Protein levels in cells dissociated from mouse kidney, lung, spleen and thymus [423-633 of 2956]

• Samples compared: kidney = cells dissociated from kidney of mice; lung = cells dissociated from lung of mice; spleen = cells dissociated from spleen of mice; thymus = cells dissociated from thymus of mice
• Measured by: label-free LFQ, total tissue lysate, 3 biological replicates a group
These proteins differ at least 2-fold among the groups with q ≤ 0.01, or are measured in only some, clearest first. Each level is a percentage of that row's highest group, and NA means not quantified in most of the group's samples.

Gene	Accession	Name	kidney	lung	spleen	thymus
Cox6c	Q9CPQ1	Cytochrome c oxidase subunit 6C	100	23	18	4
Tardbp	Q921F2	TAR DNA-binding protein 43	4	23	74	100
Iqgap2	Q3UQ44	Ras GTPase-activating-like protein IQGAP2	9	5	67	100
Aco2	Q99KI0	Aconitate hydratase, mitochondrial	100	22	6	8
Bpgm	P15327	Bisphosphoglycerate mutase	1	100	2	1
Bcat2	O35855	Branched-chain-amino-acid aminotransferase, mitochondrial	100	16	7	8
Hdgf	P51859	Hepatoma-derived growth factor	5	22	77	100
Ywhah	P68510	14-3-3 protein eta	4	85	61	100
Timm29	Q8BGX2	Mitochondrial import inner membrane translocase subunit Tim29	100	21	13	4
Dhfr	P00375	Dihydrofolate reductase	34	4	16	100
Atp5mk	Q78IK2	ATP synthase F(0) complex subunit k, mitochondrial	100	30	5	8
Calm3/Calm2/Calm1/…	P0DP28	Calmodulin-3	8	100	65	80
Sf3b1	Q99NB9	Splicing factor 3B subunit 1	3	8	100	83
Ctsd	P18242	Cathepsin D	7	100	14	7
H2-Ab1	P14483	H-2 class II histocompatibility antigen, A beta chain	NA	56	100	6
Mgst3	Q9CPU4	Glutathione S-transferase 3, mitochondrial	100	15	<1	NA
Atp5pb	Q9CQQ7	ATP synthase peripheral stalk subunit b, mitochondrial	100	19	4	2
Lamp2	P17047	Lysosome-associated membrane glycoprotein 2	29	100	22	5
Pitpna	P53810	Phosphatidylinositol transfer protein alpha isoform	3	76	100	100
Nipsnap2	O55126	Protein NipSnap homolog 2	100	63	7	6
Acat1	Q8QZT1	Acetyl-CoA acetyltransferase, mitochondrial	100	20	9	8
Snca	O55042	Alpha-synuclein	NA	100	2	NA
Eif3f	Q9DCH4	Eukaryotic translation initiation factor 3 subunit F	4	29	70	100
Suclg1	Q9WUM5	Succinate--CoA ligase [ADP/GDP-forming] subunit alpha, mitochondrial	100	50	8	6
Cpne1	Q8C166	Copine-1	4	94	90	100
Stat1	P42225	Signal transducer and activator of transcription 1	<1	8	100	29
Sub1	P11031	Activated RNA polymerase II transcriptional coactivator p15	NA	1	100	75
Ran	P62827	GTP-binding nuclear protein Ran	8	63	61	100
Lrrc47	Q505F5	Leucine-rich repeat-containing protein 47	2	4	69	100
Cyp51a1	Q8K0C4	Lanosterol 14-alpha demethylase	100	3	1	NA
Slc25a3	Q8VEM8	Solute carrier family 25 member 3	100	27	10	7
S100a9	P31725	Protein S100-A9	NA	100	47	1
Psmd11	Q8BG32	26S proteasome non-ATPase regulatory subunit 11	6	15	71	100
Uqcrh	P99028	Cytochrome b-c1 complex subunit 6, mitochondrial	100	10	5	4
Atp5mg	Q9CPQ8	ATP synthase F(0) complex subunit g, mitochondrial	100	22	9	5
Ndufaf4	Q9D1H6	NADH dehydrogenase [ubiquinone] 1 alpha subcomplex assembly factor 4	100	6	5	2
Cul5	Q9D5V5	Cullin-5	NA	3	69	100
Timm10	P62073	Mitochondrial import inner membrane translocase subunit Tim10	100	11	13	3
Abcf2	Q99LE6	ATP-binding cassette sub-family F member 2	NA	3	29	100
Idh3a	Q9D6R2	Isocitrate dehydrogenase [NAD] subunit alpha, mitochondrial	100	30	6	7
Myl3	P09542	Myosin light chain 3	5	100	22	16
Idh1	O88844	Isocitrate dehydrogenase [NADP] cytoplasmic	100	32	7	5
Xrn2	Q9DBR1	5'-3' exoribonuclease 2	3	3	100	58
Pecam1	Q08481	Platelet endothelial cell adhesion molecule	<1	100	2	1
Atp5me	Q06185	ATP synthase F(0) complex subunit e, mitochondrial	100	82	8	10
Acsf2	Q8VCW8	Medium-chain acyl-CoA ligase ACSF2, mitochondrial	73	63	100	4
Ighm	P01872	Immunoglobulin heavy constant mu	NA	7	100	2
Ralb	Q9JIW9	Ras-related protein Ral-B	38	100	3	9
Rps10	P63325	Small ribosomal subunit protein eS10	3	30	66	100
Ndufa9	Q9DC69	NADH dehydrogenase [ubiquinone] 1 alpha subcomplex subunit 9, mitochondrial	100	16	5	5
Pdcd6ip	Q9WU78	Programmed cell death 6-interacting protein	7	52	66	100
Ndufs8	Q8K3J1	NADH dehydrogenase [ubiquinone] iron-sulfur protein 8, mitochondrial	100	9	4	3
Matr3	Q8K310	Matrin-3	4	28	100	100
Acox3	Q9EPL9	Peroxisomal acyl-coenzyme A oxidase 3	100	31	20	3
Rpl6	P47911	Large ribosomal subunit protein eL6	7	32	70	100
Uqcrc2	Q9DB77	Cytochrome b-c1 complex subunit 2, mitochondrial	100	42	9	11
Lgals3	P16110	Galectin-3	NA	100	14	4
Mtx1	P47802	Metaxin-1	100	24	7	11
Rps4x	P62702	Small ribosomal subunit protein eS4	6	31	79	100
Ndufa8	Q9DCJ5	NADH dehydrogenase [ubiquinone] 1 alpha subcomplex subunit 8	100	20	5	5
Got2	P05202	Aspartate aminotransferase, mitochondrial	100	27	7	8
Copb1	Q9JIF7	Coatomer subunit beta	5	21	100	55
Usp9x	P70398	Ubiquitin carboxyl-terminal hydrolase 9X	5	4	100	18
Psmc6	P62334	26S proteasome regulatory subunit 10B	3	20	27	100
Ak3	Q9WTP7	GTP:AMP phosphotransferase AK3, mitochondrial	100	64	6	8
Srsf1	Q6PDM2	Serine/arginine-rich splicing factor 1	NA	3	100	59
Rpl38	Q9JJI8	Large ribosomal subunit protein eL38	8	16	91	100
Rtn4ip1	Q924D0	NAD(P)H oxidoreductase RTN4IP1, mitochondrial	100	6	1	NA
Snx5	Q9D8U8	Sorting nexin-5	4	29	100	7
Zyx	Q62523	Zyxin	NA	100	15	6
Apoa1	Q00623	Apolipoprotein A-I	1	100	NA	NA
Ndufb11	O09111	NADH dehydrogenase [ubiquinone] 1 beta subcomplex subunit 11, mitochondrial	100	13	4	5
Themis	Q8BGW0	Protein THEMIS	NA	NA	4	100
Immt	Q8CAQ8	MICOS complex subunit Mic60	100	26	9	8
Hsdl2	Q2TPA8	Hydroxysteroid dehydrogenase-like protein 2	100	6	7	10
Psmb5	O55234	Proteasome subunit beta type-5	32	100	5	4
Hdac7	Q8C2B3	Histone deacetylase 7	NA	NA	2	100
Mtch1	Q791T5	Mitochondrial carrier homolog 1	100	29	7	10
Mcm7	Q61881	DNA replication licensing factor MCM7	NA	3	15	100
Clic1	Q9Z1Q5	Chloride intracellular channel protein 1	6	37	68	100
Usp14	Q9JMA1	Ubiquitin carboxyl-terminal hydrolase 14	5	24	70	100
Rps14	P62264	Small ribosomal subunit protein uS11	6	26	69	100
Anp32a	O35381	Acidic leucine-rich nuclear phosphoprotein 32 family member A	6	12	100	93
Mrc1	Q61830	Macrophage mannose receptor 1	NA	100	3	NA
Lyplal1	Q3UFF7	Lysophospholipase-like protein 1	100	<1	NA	NA
Adhfe1	Q8R0N6	Hydroxyacid-oxoacid transhydrogenase, mitochondrial	100	1	NA	2
Rigi	Q6Q899	Antiviral innate immune response receptor RIG-I	NA	3	100	15
Rps17	P63276	Small ribosomal subunit protein eS17	8	44	90	100
Ptgs1	P22437	Prostaglandin G/H synthase 1	5	100	5	NA
Ndufaf7	Q9CWG8	Protein arginine methyltransferase NDUFAF7, mitochondrial	100	12	2	NA
Acot9/Acot10	Q9R0X4	Acyl-coenzyme A thioesterase 9, mitochondrial	100	67	22	7
Ywhab	Q9CQV8	14-3-3 protein beta/alpha	8	52	73	100
Pdcd4	Q61823	Programmed cell death protein 4	NA	3	100	90
Ywhaz	P63101	14-3-3 protein zeta/delta	10	54	100	94
Mfn2	Q80U63	Mitofusin-2	100	6	4	1
H2-D1/H2-L	P01899	H-2 class I histocompatibility antigen, D-B alpha chain	6	100	72	18
Ces2c	Q91WG0	Acylcarnitine hydrolase	100	3	NA	NA
Mcm2	P97310	DNA replication licensing factor MCM2	NA	3	20	100
Itga1	Q3V3R4	Integrin alpha-1	59	100	2	NA
Atp5f1a	Q03265	ATP synthase F(1) complex subunit alpha, mitochondrial	100	36	10	11
Elmo1	Q8BPU7	Engulfment and cell motility protein 1	NA	3	100	46
Mecr	Q9DCS3	Enoyl-[acyl-carrier-protein] reductase, mitochondrial	100	5	5	4
Itpr3	P70227	Inositol 1,4,5-trisphosphate-gated calcium channel ITPR3	6	2	100	2
Gls	D3Z7P3	Glutaminase kidney isoform, mitochondrial	100	11	5	6
Nomo1	Q6GQT9	BOS complex subunit NOMO1	100	89	6	16
Tars1	Q9D0R2	Threonine--tRNA ligase 1, cytoplasmic	NA	2	43	100
Jup	Q02257	Junction plakoglobin	2	100	NA	NA
Polrmt	Q8BKF1	DNA-directed RNA polymerase, mitochondrial	NA	100	2	NA
Tmem65	Q4VAE3	Transmembrane protein 65	100	16	4	NA
Rps27	Q6ZWU9	Small ribosomal subunit protein eS27	8	25	100	86
Shmt2	Q9CZN7	Serine hydroxymethyltransferase, mitochondrial	100	9	23	35
Umps	P13439	Uridine 5'-monophosphate synthase	4	NA	42	100
Qars1	Q8BML9	Glutamine--tRNA ligase	4	4	72	100
Rprd1b	Q9CSU0	Regulation of nuclear pre-mRNA domain-containing protein 1B	NA	2	99	100
Rpsa	P14206	Small ribosomal subunit protein uS2	7	27	78	100
Atp5f1b	P56480	ATP synthase F(1) complex catalytic subunit beta, mitochondrial	100	35	9	9
Eif3a	P23116	Eukaryotic translation initiation factor 3 subunit A	4	20	67	100
Anp32e	P97822	Acidic leucine-rich nuclear phosphoprotein 32 family member E	NA	6	26	100
Maob	Q8BW75	Amine oxidase [flavin-containing] B	4	100	NA	NA
Rpia	P47968	Ribose-5-phosphate isomerase	3	42	100	25
Rack1	P68040	Small ribosomal subunit protein RACK1	9	22	72	100
Poldip2	Q91VA6	Polymerase delta-interacting protein 2	100	23	4	6
Plvap	Q91VC4	Plasmalemma vesicle-associated protein	NA	100	NA	<1
Fyb1	O35601	FYN-binding protein 1	NA	3	18	100
Ublcp1	Q8BGR9	Ubiquitin-like domain-containing CTD phosphatase 1	NA	3	100	6
Gnb1	P62874	Guanine nucleotide-binding protein G(I)/G(S)/G(T) subunit beta-1	23	100	9	11
Atp2b1	G5E829	Plasma membrane calcium-transporting ATPase 1	50	100	8	6
Cycs	P62897	Cytochrome c, somatic	100	12	6	8
Atp5f1e	P56382	ATP synthase F(1) complex subunit epsilon, mitochondrial	100	46	14	7
Fabp5	Q05816	Fatty acid-binding protein 5	3	82	17	100
Akr1b1	P45376	Aldo-keto reductase family 1 member B1	5	68	100	93
C3	P01027	Complement C3	8	100	3	NA
Prep	Q9QUR6	Prolyl endopeptidase	6	22	62	100
Gpd1l	Q3ULJ0	Glycerol-3-phosphate dehydrogenase 1-like protein	12	7	100	8
Cyb5b	Q9CQX2	Cytochrome b5 type B	100	89	13	7
Hcfc1	Q61191	Host cell factor 1	NA	3	93	100
Rps19	Q9CZX8	Small ribosomal subunit protein eS19	9	25	91	100
Smc4	Q8CG47	Structural maintenance of chromosomes protein 4	NA	NA	2	100
Ndufa13	Q9ERS2	NADH dehydrogenase [ubiquinone] 1 alpha subcomplex subunit 13	100	10	4	6
Sts	P50427	Steryl-sulfatase	NA	100	5	2
Pygb	Q8CI94	Glycogen phosphorylase, brain form	3	67	83	100
Bsg	P18572	Basigin	100	95	5	35
Opa1	P58281	Dynamin-like GTPase OPA1, mitochondrial	100	14	7	6
Itgb3	O54890	Integrin beta-3	NA	100	2	NA
Mcm4	P49717	DNA replication licensing factor MCM4	NA	2	21	100
Ces1f	Q91WU0	Carboxylesterase 1F	100	5	NA	NA
Ncapd2	Q8K2Z4	Condensin complex subunit 1	NA	NA	4	100
Mtrex	Q9CZU3	Exosome RNA helicase MTR4	4	NA	69	100
Prcp	Q7TMR0	Lysosomal Pro-X carboxypeptidase	13	100	23	3
Hspd1	P63038	60 kDa heat shock protein, mitochondrial	100	26	10	11
Dstn	Q9R0P5	Destrin	25	100	14	7
Echdc2	Q3TLP5	Enoyl-CoA hydratase domain-containing protein 2, mitochondrial	100	<1	NA	NA
Hadha	Q8BMS1	Trifunctional enzyme subunit alpha, mitochondrial	100	28	10	10
Ilf3	Q9Z1X4	Interleukin enhancer-binding factor 3	4	7	56	100
Capn2	O08529	Calpain-2 catalytic subunit	4	100	34	10
Dnaja3	Q99M87	DnaJ homolog subfamily A member 3, mitochondrial	100	38	13	6
Kbtbd11	Q8BNW9	Kelch repeat and BTB domain-containing protein 11	NA	6	100	24
Clpp	O88696	ATP-dependent Clp protease proteolytic subunit, mitochondrial	100	32	16	7
Sfxn3	Q91V61	Sideroflexin-3	33	100	17	8
Mvp	Q9EQK5	Major vault protein	10	100	28	5
Msra	Q9D6Y7	Mitochondrial peptide methionine sulfoxide reductase	100	20	9	8
Grhpr	Q91Z53	Glyoxylate reductase/hydroxypyruvate reductase	100	12	17	8
Nudt5	Q9JKX6	ADP-sugar pyrophosphatase	3	16	33	100
Pgrmc1	O55022	Membrane-associated progesterone receptor component 1	24	100	8	12
Rps3	P62908	Small ribosomal subunit protein uS3	11	19	66	100
Slc25a45	Q8CFJ7	Solute carrier family 25 member 45	100	3	2	NA
Gpd2	Q64521	Glycerol-3-phosphate dehydrogenase, mitochondrial	100	34	12	7
Itgax	Q9QXH4	Integrin alpha-X	NA	100	6	3
Atp5if1	O35143	ATPase inhibitor, mitochondrial	54	100	2	NA
Pcbp2	Q61990	Poly(rC)-binding protein 2	6	27	67	100
Hsd17b11	Q9EQ06	Estradiol 17-beta-dehydrogenase 11	51	100	28	3
Mpst	Q99J99	3-mercaptopyruvate sulfurtransferase	100	14	7	10
Kmo	Q91WN4	Kynurenine 3-monooxygenase	100	NA	2	NA
Psma6	Q9QUM9	Proteasome subunit alpha type-6	4	34	100	96
Dld	O08749	Dihydrolipoyl dehydrogenase, mitochondrial	100	59	9	6
B2m	P01887	Beta-2-microglobulin	7	100	33	8
Hnrnpl	Q8R081	Heterogeneous nuclear ribonucleoprotein L	8	14	100	92
Rbm3	O89086	RNA-binding protein 3	5	22	37	100
Naxe	Q8K4Z3	NAD(P)H-hydrate epimerase	100	64	9	8
Bin1	O08539	Myc box-dependent-interacting protein 1	NA	<1	100	5
Naga	Q9QWR8	Alpha-N-acetylgalactosaminidase	21	100	27	9
Rpl19	P84099	Large ribosomal subunit protein eL19	5	36	62	100
Rac1	P63001	Ras-related C3 botulinum toxin substrate 1	6	100	53	34
Npl	Q9DCJ9	N-acetylneuraminate lyase	100	NA	5	2
Ctps1	P70698	CTP synthase 1	3	NA	16	100
Csnk2a1	Q60737	Casein kinase II subunit alpha	4	24	49	100
Msn	P26041	Moesin	10	100	60	38
Tap2	P36371	Antigen peptide transporter 2	4	30	100	28
Rps18	P62270	Small ribosomal subunit protein uS13	10	26	71	100
Psmb1	O09061	Proteasome subunit beta type-1	6	35	83	100
Lrpprc	Q6PB66	Leucine-rich PPR motif-containing protein, mitochondrial	100	6	10	8
Crot	Q9DC50	Peroxisomal carnitine O-octanoyltransferase	100	NA	6	8
Bzw1	Q9CQC6	eIF5-mimic protein 2	3	15	45	100
Tpm3	P21107	Tropomyosin alpha-3 chain	7	58	65	100
Ptpa	P58389	Serine/threonine-protein phosphatase 2A activator	4	18	100	87
Mtch2	Q791V5	Mitochondrial carrier homolog 2	100	27	19	7
Taco1	Q8K0Z7	Translational activator of cytochrome c oxidase 1	100	14	4	10
Slc25a12	Q8BH59	Electrogenic aspartate/glutamate antiporter SLC25A12, mitochondrial	100	22	14	10
Eif2s2	Q99L45	Eukaryotic translation initiation factor 2 subunit 2	14	5	50	100
Cdc37	Q61081	Hsp90 co-chaperone Cdc37	NA	6	62	100
Lgals1	P16045	Galectin-1	11	83	51	100
Acad9	Q8JZN5	Complex I assembly factor ACAD9, mitochondrial	100	23	8	4
Cyc1	Q9D0M3	Cytochrome c1, heme protein, mitochondrial	100	33	9	10
Hspa9	P38647	Stress-70 protein, mitochondrial	100	35	11	13
Aldh3b1	Q80VQ0	Aldehyde dehydrogenase family 3 member B1	NA	100	4	NA
Eif3l	Q8QZY1	Eukaryotic translation initiation factor 3 subunit L	7	11	84	100
Pcbd2	Q9CZL5	Pterin-4-alpha-carbinolamine dehydratase 2	100	42	19	7
Prdx3	P20108	Thioredoxin-dependent peroxide reductase, mitochondrial	100	38	10	5
Kgd4	Q9CQX8	Alpha-ketoglutarate dehydrogenase component 4	100	60	10	7
Sart3	Q9JLI8	Spliceosome associated factor 3, U4/U6 recycling protein	2	3	100	92
Rras	P10833	Ras-related protein R-Ras	6	100	5	2